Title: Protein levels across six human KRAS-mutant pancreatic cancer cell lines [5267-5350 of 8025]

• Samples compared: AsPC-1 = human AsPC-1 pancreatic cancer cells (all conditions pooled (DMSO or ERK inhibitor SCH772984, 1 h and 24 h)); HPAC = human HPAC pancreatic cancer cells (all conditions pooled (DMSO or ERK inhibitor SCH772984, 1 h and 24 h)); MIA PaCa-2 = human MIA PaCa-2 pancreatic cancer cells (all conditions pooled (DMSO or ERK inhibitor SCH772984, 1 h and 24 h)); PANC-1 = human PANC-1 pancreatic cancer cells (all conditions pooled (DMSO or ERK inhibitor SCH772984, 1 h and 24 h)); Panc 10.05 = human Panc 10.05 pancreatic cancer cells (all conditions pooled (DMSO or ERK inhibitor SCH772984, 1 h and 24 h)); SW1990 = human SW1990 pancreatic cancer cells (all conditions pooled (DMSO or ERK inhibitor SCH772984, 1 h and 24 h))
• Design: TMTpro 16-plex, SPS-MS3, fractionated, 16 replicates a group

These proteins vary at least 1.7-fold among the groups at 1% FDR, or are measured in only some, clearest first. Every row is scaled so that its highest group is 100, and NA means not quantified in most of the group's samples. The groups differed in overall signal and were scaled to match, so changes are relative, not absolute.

Gene	Accession	AsPC-1	HPAC	MIA PaCa-2	PANC-1	Panc 10.05	SW1990
SMIM19	Q96E16	42	100	36	NA	24	NA
STAM	Q92783	100	39	32	27	25	38
HPRT1	P00492	100	32	95	25	57	89
SEZ6L2	Q6UXD5	85	NA	25	98	100	30
NFXL1	Q6ZNB6	40	100	33	26	57	25
CNBP	P62633	25	53	100	72	69	77
URB2	Q14146	54	37	100	43	64	25
LETMD1	Q6P1Q0	26	79	36	100	63	25
URI1	O94763	32	46	45	25	29	100
RTL8A	Q9BWD3	NA	25	100	70	NA	81
ARL6IP6	Q8N6S5	25	57	29	61	27	100
EIF4A2	Q14240	36	36	50	59	25	100
SETDB1	Q15047	43	55	100	25	79	79
RNASEH2B	Q5TBB1	68	60	57	100	25	100
DDX31	Q9H8H2	26	30	100	43	47	25
SFXN1	Q9H9B4	76	65	59	46	100	25
BIRC5	O15392	46	86	88	100	22	41
GAREM1	Q9H706	100	25	NA	NA	NA	NA
HNRNPDL	O14979	43	100	26	30	50	57
PDHX	O00330	55	26	88	100	34	60
ARMT1	Q9H993	95	72	65	100	26	37
MAGI3	Q5TCQ9	100	NA	35	40	NA	26
ANXA11	P50995	79	100	26	50	44	63
PIP4K2B	P78356	100	26	39	26	33	67
DGKE	P52429	48	100	26	64	44	40
ASCC2	Q9H1I8	45	100	30	91	26	81
USP10	Q14694	33	27	43	26	50	100
CST6	Q15828	NA	NA	NA	NA	100	21
DHRSX	Q8N5I4	71	34	46	29	26	100
UTP20	O75691	64	51	100	73	26	43
POP4	O95707	100	53	29	26	32	87
NIFK	Q9BYG3	53	31	100	73	26	85
EXPH5	Q8NEV8	29	26	NA	NA	49	100
ZBTB14	O43829	26	NA	100	NA	31	NA
CSNK1G1	Q9HCP0	28	61	100	54	31	26
SMS	P52788	26	52	63	56	78	100
RNF214	Q8ND24	35	32	100	55	26	34
ADAM9	Q13443	39	100	38	26	45	59
PTRHD1	Q6GMV3	28	58	28	67	100	26
CDKN2AIP	Q9NXV6	100	59	26	81	43	41
INTS11	Q5TA45	78	48	100	63	96	26
RHOG	P84095	74	26	28	100	54	57
TUBA1A/TUBA3D/TUBA3C/…	Q71U36	32	100	51	26	63	55
IPO5	O00410	30	50	28	30	26	100
ABCF1	Q8NE71	31	38	37	63	26	100
ZC3H7B	Q9UGR2	26	35	66	32	100	73
RIPOR3	Q96MK2	96	100	NA	47	NA	13
CAST	P20810	59	35	26	70	100	65
FBXL4	Q9UKA2	19	NA	100	NA	NA	NA
ERH	P84090	100	38	36	96	96	26
RPN1	P04843	49	88	26	48	50	100
MKNK1	Q9BUB5	NA	100	26	52	NA	36
AGFG1	P52594	83	26	63	63	100	87
VPS4B	O75351	41	81	100	26	90	30
MAVS	Q7Z434	77	37	100	34	60	26
ROCK2	O75116	100	60	26	43	29	43
TRMT13	Q9NUP7	38	66	100	26	50	49
PPIP5K2	O43314	87	26	91	100	84	39
MAN1B1	Q9UKM7	98	66	57	26	100	30
PTGES3	Q15185	89	42	56	33	100	26
NAGPA	Q9UK23	100	NA	21	NA	NA	NA
TMED10	P49755	31	26	31	34	32	100
WDR76	Q9H967	19	70	NA	100	81	33
TENT4B	Q8NDF8	41	26	100	35	37	33
VPS26A	O75436	100	40	41	26	92	62
GLTP	Q9NZD2	97	27	52	26	100	51
FBXO17	Q96EF6	NA	NA	20	100	NA	NA
SDR39U1	Q9NRG7	72	100	27	43	65	26
GALNT3	Q14435	NA	81	NA	NA	100	26
ARF6	P62330	30	70	61	26	100	76
GOLM2	Q6P4E1	47	100	71	26	68	38
SERPINH1	P50454	53	55	69	26	73	100
GPAT4	Q86UL3	54	47	100	26	NA	57
MKRN1	Q9UHC7	26	NA	100	NA	NA	98
PPM1F	P49593	42	26	82	62	100	73
CRYZL1	O95825	26	45	100	90	29	98
MAPK13	O15264	NA	100	NA	NA	98	26
LIG1	P18858	64	100	44	26	73	80
KIF23	Q02241	26	41	73	48	100	63
MARCHF5	Q9NX47	26	41	53	100	82	30
BANF1	O75531	48	26	33	54	100	47
KIF22	Q14807	39	50	92	100	19	100
SEC62	Q99442	35	56	72	62	26	100
SYS1	Q8N2H4	47	100	26	41	73	97